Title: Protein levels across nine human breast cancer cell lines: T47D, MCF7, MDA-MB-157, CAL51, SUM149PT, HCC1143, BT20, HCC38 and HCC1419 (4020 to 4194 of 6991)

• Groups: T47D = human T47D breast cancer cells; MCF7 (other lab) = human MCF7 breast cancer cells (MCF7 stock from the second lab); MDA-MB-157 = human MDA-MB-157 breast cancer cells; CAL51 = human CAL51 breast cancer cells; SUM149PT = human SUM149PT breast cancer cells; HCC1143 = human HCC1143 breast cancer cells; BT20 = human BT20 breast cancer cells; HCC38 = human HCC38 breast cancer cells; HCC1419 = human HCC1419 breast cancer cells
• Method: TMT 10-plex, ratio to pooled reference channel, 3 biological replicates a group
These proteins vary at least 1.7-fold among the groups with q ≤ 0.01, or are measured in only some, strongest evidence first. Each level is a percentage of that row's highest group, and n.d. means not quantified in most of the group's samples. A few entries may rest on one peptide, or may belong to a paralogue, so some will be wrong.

Gene name,Accession,Protein name,T47D,MCF7 (other lab),MDA-MB-157,CAL51,SUM149PT,HCC1143,BT20,HCC38,HCC1419
TEX30,Q5JUR7,Testis-expressed protein 30,75,48,75,93,44,69,47,100,43
RBCK1,Q9BYM8,RanBP-type and C3HC4-type zinc finger-containing protein 1,69,75,85,46,56,61,45,82,100
NINJ1,Q92982,Ninjurin-1,40,52,36,24,25,28,22,48,100
SLC30A1,Q9Y6M5,Proton-coupled zinc antiporter SLC30A1,53,44,59,81,72,80,100,87,52
UBR2,Q8IWV8,E3 ubiquitin-protein ligase UBR2,70,69,60,64,69,88,49,51,100
FAR1,Q8WVX9,Fatty acyl-CoA reductase 1,100,50,48,71,55,69,68,66,99
ZWINT,O95229,Outer kinetochore KNL1 complex subunit ZWINT,96,62,60,77,70,76,71,100,42
KIF20A,O95235,Kinesin-like protein KIF20A,62,65,62,100,99,77,69,78,50
ZFYVE27,Q5T4F4,Protrudin,47,47,59,51,100,40,39,39,47
TGFBR1,P36897,TGF-beta receptor type-1,42,46,78,48,62,88,84,100,57
RAP1A,P62834,Ras-related protein Rap-1A,41,68,50,45,59,48,76,100,64
C1RL,Q9NZP8,Complement C1r subcomponent-like protein,34,21,37,50,61,62,59,100,23
ABR,Q12979,Active breakpoint cluster region-related protein,67,88,75,48,72,100,80,71,67
CYB5B,O43169,Cytochrome b5 type B,53,70,53,49,74,60,100,69,55
CDKL5,O76039,Cyclin-dependent kinase-like 5,35,55,100,40,63,44,38,35,93
SLC2A6,Q9UGQ3,"Solute carrier family 2, facilitated glucose transporter member 6",70,31,81,39,100,73,89,61,83
DCAKD,Q8WVC6,Dephospho-CoA kinase domain-containing protein,100,84,85,82,62,75,47,69,61
KPNA3,O00505,Importin subunit alpha-4,55,73,47,70,71,76,100,94,70
COG2,Q14746,Conserved oligomeric Golgi complex subunit 2,82,86,51,54,51,55,65,69,100
LRRC8E,Q6NSJ5,Volume-regulated anion channel subunit LRRC8E,52,46,65,53,52,81,59,83,100
YBEY,P58557,Endoribonuclease YbeY,32,40,54,100,57,42,100,60,42
DHX32,Q7L7V1,Putative pre-mRNA-splicing factor ATP-dependent RNA helicase DHX32,75,100,50,67,60,72,52,98,76
SLC23A2,Q9UGH3,Solute carrier family 23 member 2,36,24,47,29,100,56,82,49,19
RBSN,Q9H1K0,Rabenosyn-5,100,71,52,49,40,59,57,47,48
ZFYVE26,Q68DK2,Zinc finger FYVE domain-containing protein 26,100,58,43,55,57,57,61,60,84
PNO1,Q9NRX1,RNA-binding protein PNO1,46,57,60,100,66,59,71,65,49
PACSIN3,Q9UKS6,Protein kinase C and casein kinase substrate in neurons protein 3,80,59,56,51,66,50,52,52,100
CHM,P24386,Rab proteins geranylgeranyltransferase component A 1,45,51,82,73,69,95,65,100,62
SSBP1,Q04837,"Single-stranded DNA-binding protein, mitochondrial",77,86,84,70,50,79,100,52,63
PLEKHA1,Q9HB21,Pleckstrin homology domain-containing family A member 1,39,51,44,65,100,72,50,48,93
PSME1,Q06323,Proteasome activator complex subunit 1,49,100,65,51,75,63,68,56,64
PAX8,Q06710,Paired box protein Pax-8,28,32,32,100,32,41,30,35,30
CCDC71L,Q8N9Z2,Coiled-coil domain-containing protein 71L,40,40,60,37,100,48,57,48,39
BCL2L11,O43521,Bcl-2-like protein 11,29,100,37,42,49,61,41,54,44
EMD,P50402,Emerin,52,71,62,51,94,53,100,76,61
TRNT1,Q96Q11,"CCA tRNA nucleotidyltransferase 1, mitochondrial",69,83,68,61,58,100,56,97,50
PARD3,Q8TEW0,Partitioning defective 3 homolog,49,69,58,74,66,84,100,68,51
PRKAG2,Q9UGJ0,5'-AMP-activated protein kinase subunit gamma-2,38,42,67,82,50,89,100,90,42
ZNF688,P0C7X2,Zinc finger protein 688,53,100,52,57,49,60,42,46,75
CRB3,Q9BUF7,Protein crumbs homolog 3,71,50,33,34,98,83,68,61,100
P4HA1,P13674,Prolyl 4-hydroxylase subunit alpha-1,53,58,99,100,59,51,48,74,54
SLC25A21,Q9BQT8,Mitochondrial 2-oxodicarboxylate carrier,57,81,37,39,45,100,51,48,78
PPP1R13B,Q96KQ4,Apoptosis-stimulating of p53 protein 1,97,100,67,91,45,66,63,71,80
KIN,O60870,DNA/RNA-binding protein KIN17,89,75,93,94,82,87,55,100,50
FAM177A1,Q8N128,Protein FAM177A1,72,83,66,47,57,74,70,100,79
PARD3B,Q8TEW8,Partitioning defective 3 homolog B,49,45,38,100,45,70,41,40,45
SLC25A11,Q02978,Mitochondrial 2-oxoglutarate/malate carrier protein,53,56,61,53,55,50,70,44,100
DLAT,P10515,"Dihydrolipoyllysine-residue acetyltransferase component of pyruvate dehydrogenase complex, mitochondrial",100,48,68,62,86,65,67,66,56
ADGRL1,O94910,Adhesion G protein-coupled receptor L1,85,81,100,42,48,62,49,49,83
CEP44,Q9C0F1,Centrosomal protein of 44 kDa,87,48,61,53,100,67,64,59,65
GFUS,Q13630,GDP-L-fucose synthase,85,65,64,53,51,100,94,55,87
ACSF3,Q4G176,"Malonate--CoA ligase ACSF3, mitochondrial",73,100,45,61,73,56,71,50,75
SPOUT1,Q5T280,28S rRNA (uridine-N(3))-methyltransferase,62,100,46,70,46,66,79,58,50
PEX26,Q7Z412,Peroxisome assembly protein 26,64,38,51,40,48,51,63,58,100
NCAPD3,P42695,Condensin-2 complex subunit D3,77,65,69,100,87,56,81,67,49
MTFR2,Q6P444,Mitochondrial fission regulator 2,57,100,50,99,70,74,78,93,48
ATG14,Q6ZNE5,Beclin 1-associated autophagy-related key regulator,73,46,50,56,68,78,55,100,65
ITCH,Q96J02,E3 ubiquitin-protein ligase Itchy homolog,54,47,63,74,73,80,100,93,60
VPS4B,O75351,Vacuolar protein sorting-associated protein 4B,67,50,47,57,97,100,55,83,54
MAP4K3,Q8IVH8,Mitogen-activated protein kinase kinase kinase kinase 3,47,66,66,100,60,58,56,52,70
KIAA0930,Q6ICG6,Uncharacterized protein KIAA0930,38,35,74,50,45,100,44,54,45
MBD1,Q9UIS9,Methyl-CpG-binding domain protein 1,65,58,45,64,100,68,51,56,40
BBX,Q8WY36,HMG box transcription factor BBX,84,82,65,84,100,86,89,70,49
RASAL1,O95294,RasGAP-activating-like protein 1,60,100,37,39,36,61,41,54,61
BAZ1A,Q9NRL2,Bromodomain adjacent to zinc finger domain protein 1A,50,100,51,70,68,63,68,76,51
ADAMTS15,Q8TE58,A disintegrin and metalloproteinase with thrombospondin motifs 15,31,29,60,100,30,57,42,34,43
SLC1A1,P43005,Excitatory amino acid transporter 3,52,44,42,33,100,42,26,46,84
DARS2,Q6PI48,"Aspartate--tRNA ligase, mitochondrial",90,100,61,51,66,56,84,52,88
RNF14,Q9UBS8,E3 ubiquitin-protein ligase RNF14,87,57,100,52,62,67,53,67,45
GTF3A,Q92664,Transcription factor IIIA,69,94,44,100,57,60,79,64,48
TCEA1,P23193,Transcription elongation factor A protein 1,65,62,64,100,48,65,61,59,55
ARPC1B,O15143,Actin-related protein 2/3 complex subunit 1B,66,77,100,67,96,51,97,81,48
ATP2C2,O75185,Calcium-transporting ATPase type 2C member 2,40,67,26,37,59,45,37,35,100
LEMD3,Q9Y2U8,Inner nuclear membrane protein Man1,100,64,48,74,69,67,72,91,79
TMEM63B,Q5T3F8,Mechanosensitive cation channel TMEM63B,74,58,77,43,50,72,52,42,100
E2F5,Q15329,Transcription factor E2F5,39,44,35,100,34,64,27,44,82
USP25,Q9UHP3,Ubiquitin carboxyl-terminal hydrolase 25,65,50,100,78,80,78,53,75,56
POC1B,Q8TC44,POC1 centriolar protein homolog B,100,97,52,89,67,54,40,54,72
CCNT2,O60583,Cyclin-T2,64,94,48,100,78,50,70,68,82
SLC39A7,Q92504,Zinc transporter SLC39A7,81,42,61,49,50,45,51,48,100
PDHX,O00330,"Pyruvate dehydrogenase protein X component, mitochondrial",90,53,66,71,100,66,73,50,71
MPG,P29372,DNA-3-methyladenine glycosylase,86,100,59,92,67,49,47,58,50
SGO2,Q562F6,Shugoshin 2,49,64,100,83,74,92,82,94,51
VPS33B,Q9H267,Vacuolar protein sorting-associated protein 33B,82,100,54,52,67,50,64,55,60
EPB41L3,Q9Y2J2,Band 4.1-like protein 3,42,36,32,34,35,47,35,100,27
AGPAT2,O15120,1-acyl-sn-glycerol-3-phosphate acyltransferase beta,51,80,65,41,79,63,100,64,67
RAD54B,Q9Y620,DNA repair and recombination protein RAD54B,60,78,61,82,100,74,54,75,45
EFNA5,P52803,Ephrin-A5,78,42,65,85,39,55,72,32,100
ACOT4,Q8N9L9,Peroxisomal succinyl-coenzyme A thioesterase,68,19,44,29,32,37,55,39,100
IFT46,Q9NQC8,Intraflagellar transport protein 46 homolog,100,64,69,44,40,42,64,56,80
PRKAB2,O43741,5'-AMP-activated protein kinase subunit beta-2,69,67,58,49,57,99,52,100,71
PLEKHF1,Q96S99,Pleckstrin homology domain-containing family F member 1,57,46,76,42,100,83,94,57,52
MRNIP,Q6NTE8,MRN complex-interacting protein,63,68,59,100,54,70,59,68,36
SUGP2,Q8IX01,SURP and G-patch domain-containing protein 2,60,74,100,85,74,76,71,49,89
PIGV,Q9NUD9,"GPI alpha-1,6-mannosyltransferase 2",49,44,65,34,100,42,71,65,47
UFSP1,Q6NVU6,Ufm1-specific protease 1,25,57,42,46,100,69,99,50,61
PJA2,O43164,E3 ubiquitin-protein ligase Praja-2,100,44,94,85,42,50,46,69,38
ZNF326,Q5BKZ1,DBIRD complex subunit ZNF326,50,60,79,90,100,80,93,100,83
SNAP23,O00161,Synaptosomal-associated protein 23,90,53,60,80,72,63,81,49,100
OIP5,O43482,Protein Mis18-beta,56,55,67,100,83,96,76,69,43
DENND4A,Q7Z401,C-myc promoter-binding protein,83,82,49,44,53,78,73,65,100
NDUFS8,O00217,"NADH dehydrogenase [ubiquinone] iron-sulfur protein 8, mitochondrial",68,61,66,61,69,51,49,50,100
PPFIBP1,Q86W92,Liprin-beta-1,58,50,61,100,65,76,63,93,69
SS18L1,O75177,Calcium-responsive transactivator,66,100,84,37,61,41,57,39,67
GPATCH4,ENSG00000160818,G patch domain containing 4,72,62,59,100,66,59,82,88,44
TMED10,P49755,Transmembrane emp24 domain-containing protein 10,100,89,75,62,49,67,60,78,81
ZNFX1,Q9P2E3,NFX1-type zinc finger-containing protein 1,73,74,84,48,77,67,100,83,97
ETV3,P41162,ETS translocation variant 3,63,54,41,50,100,66,73,82,62
WDR1,O75083,WD repeat-containing protein 1,50,57,72,78,64,72,100,66,95
PIR,O00625,Pirin,71,57,59,68,56,45,68,61,100
SNX3,O60493,Sorting nexin-3,55,61,71,60,49,50,100,49,68
SNX18,Q96RF0,Sorting nexin-18,100,52,63,63,42,75,64,62,65
HAUS7,Q99871,HAUS augmin-like complex subunit 7,44,54,62,67,100,53,67,51,40
MAGI3,Q5TCQ9,"Membrane-associated guanylate kinase, WW and PDZ domain-containing protein 3",91,78,63,67,51,63,95,100,88
CNST,Q6PJW8,Consortin,70,49,100,55,52,61,75,68,85
LRRC57,Q8N9N7,Leucine-rich repeat-containing protein 57,73,49,55,84,62,72,100,68,75
C2orf49,Q9BVC5,Ashwin,65,65,49,63,62,59,100,77,47
PXK,Q7Z7A4,PX domain-containing protein kinase-like protein,100,36,62,53,43,59,41,57,38
RPAP2,Q8IXW5,Putative RNA polymerase II subunit B1 CTD phosphatase RPAP2,53,51,70,100,81,68,47,61,54
MTMR1,Q13613,Phosphatidylinositol-3-phosphate phosphatase MTMR1,100,86,62,86,64,65,50,80,80
NFKBIB,Q15653,NF-kappa-B inhibitor beta,73,77,81,62,46,92,100,90,78
IRF5,Q13568,Interferon regulatory factor 5,67,95,89,36,74,43,100,69,55
PRDX3,P30048,"Thioredoxin-dependent peroxide reductase, mitochondrial",73,68,67,93,58,70,49,66,100
PPP2R3A,Q06190,Serine/threonine-protein phosphatase 2A regulatory subunit B'' subunit alpha,63,50,69,51,91,74,100,73,61
ING1,Q9UK53,Inhibitor of growth protein 1,53,70,75,68,68,100,65,46,56
GPR107,ENSG00000269797,G protein-coupled receptor 107,91,80,59,55,58,48,80,56,100
TBC1D31,Q96DN5,TBC1 domain family member 31,67,47,59,60,68,60,45,61,100
SYNM,O15061,Synemin,32,31,100,38,40,53,35,51,30
SDF2L1,Q9HCN8,Stromal cell-derived factor 2-like protein 1,81,80,74,81,73,89,44,100,51
RRP36,Q96EU6,Ribosomal RNA processing protein 36 homolog,64,75,73,100,67,61,86,55,50
GPKOW,Q92917,G-patch domain and KOW motifs-containing protein,79,59,100,62,75,53,66,54,50
CDK17,Q00537,Cyclin-dependent kinase 17,45,55,82,100,62,60,55,47,69
MAP4K5,Q9Y4K4,Mitogen-activated protein kinase kinase kinase kinase 5,46,55,68,100,89,76,73,83,50
POMK,Q9H5K3,Protein O-mannose kinase,67,46,100,77,99,80,73,79,65
PYROXD1,Q8WU10,Pyridine nucleotide-disulfide oxidoreductase domain-containing protein 1,100,53,48,84,74,60,97,76,71
SRD5A1,P18405,3-oxo-5-alpha-steroid 4-dehydrogenase 1,27,62,73,43,36,47,100,64,54
MRGBP,Q9NV56,MRG/MORF4L-binding protein,61,100,64,59,61,55,61,59,41
SCARF2,Q96GP6,Scavenger receptor class F member 2,37,34,75,100,41,58,34,53,45
DNAJB14,Q8TBM8,DnaJ homolog subfamily B member 14,52,61,50,81,69,49,61,100,52
ELF2,Q15723,ETS-related transcription factor Elf-2,55,72,48,100,49,49,53,50,49
TMBIM1,Q969X1,Protein lifeguard 3,60,31,67,91,80,75,100,88,38
GMIP,Q9P107,GEM-interacting protein,52,75,56,62,78,63,100,50,61
DDR1,Q08345,Epithelial discoidin domain-containing receptor 1,100,96,48,53,82,77,56,64,73
ADNP,Q9H2P0,Activity-dependent neuroprotector homeobox protein,60,100,87,59,62,56,61,52,98
PDCD6,O75340,Programmed cell death protein 6,100,65,75,48,63,73,80,83,72
LIMS2,Q7Z4I7,LIM and senescent cell antigen-like-containing domain protein 2,34,26,42,86,42,100,42,46,30
ZYG11B,Q9C0D3,Protein zyg-11 homolog B,73,61,100,69,51,68,49,60,68
NLN,Q9BYT8,"Neurolysin, mitochondrial",77,85,66,100,47,66,71,87,46
MAP4K2,Q12851,Mitogen-activated protein kinase kinase kinase kinase 2,100,41,65,46,55,71,70,96,43
DECR2,Q9NUI1,"Peroxisomal 2,4-dienoyl-CoA reductase [(3E)-enoyl-CoA-producing]",96,100,99,55,55,47,79,97,83
DNAJC13,O75165,DnaJ homolog subfamily C member 13,100,73,61,68,49,64,61,71,85
STARD7,Q9NQZ5,"StAR-related lipid transfer protein 7, mitochondrial",47,70,69,69,64,53,100,78,59
URI1,O94763,Unconventional prefoldin RPB5 interactor 1,52,47,100,64,67,66,55,66,57
ASNS,P08243,Asparagine synthetase [glutamine-hydrolyzing],100,62,53,68,70,71,49,53,67
TAF4,O00268,Transcription initiation factor TFIID subunit 4,61,100,74,71,81,58,56,49,62
NBEAL1,Q6ZS30,Neurobeachin-like protein 1,81,62,75,51,62,75,100,58,98
POGLUT3,Q7Z4H8,Protein O-glucosyltransferase 3,100,49,71,89,56,54,98,71,56
ZNF552,Q9H707,Zinc finger protein 552,100,44,37,52,40,49,31,36,87
ZNF581,Q9P0T4,Zinc finger protein 581,22,49,100,73,44,52,65,46,62
SLC39A14,Q15043,Metal cation symporter ZIP14,44,43,82,80,62,66,100,92,57
IFIT5,Q13325,Interferon-induced protein with tetratricopeptide repeats 5,58,77,100,58,89,55,60,77,40
HDAC4,P56524,Histone deacetylase 4,38,46,100,70,63,69,69,63,67
IKBKG,ENSG00000073009,"inhibitor of kappa light polypeptide gene enhancer in B-cells, kinase gamma",100,57,88,65,82,42,52,70,75
SETD1B,Q9UPS6,Histone-lysine N-methyltransferase SETD1B,88,92,66,46,84,63,73,70,100
XPOT,O43592,Exportin-T,100,71,61,54,50,59,53,56,76
AGTPBP1,Q9UPW5,Cytosolic carboxypeptidase 1,45,50,49,100,68,68,66,58,78
ZNF460,Q14592,Zinc finger protein 460,50,77,35,100,64,87,89,59,80
TMEM102,Q8N9M5,Transmembrane protein 102,100,82,44,58,93,89,71,52,56
CHD1,O14646,Chromodomain-helicase-DNA-binding protein 1,58,69,62,93,100,52,70,53,51
ACVR1,Q04771,Activin receptor type-1,41,40,52,39,100,57,54,75,39
APEH,P13798,Acylamino-acid-releasing enzyme,89,65,51,68,55,61,95,59,100
PLCE1,Q9P212,"1-phosphatidylinositol 4,5-bisphosphate phosphodiesterase epsilon-1",100,24,39,58,28,52,36,24,37
CEP131,Q9UPN4,Centrosomal protein of 131 kDa,68,88,64,87,50,79,64,100,59
HLA-B,P01889,"HLA class I histocompatibility antigen, B alpha chain",42,29,100,30,71,81,47,60,38
MCM9,Q9NXL9,DNA helicase MCM9,55,65,47,100,46,55,42,54,43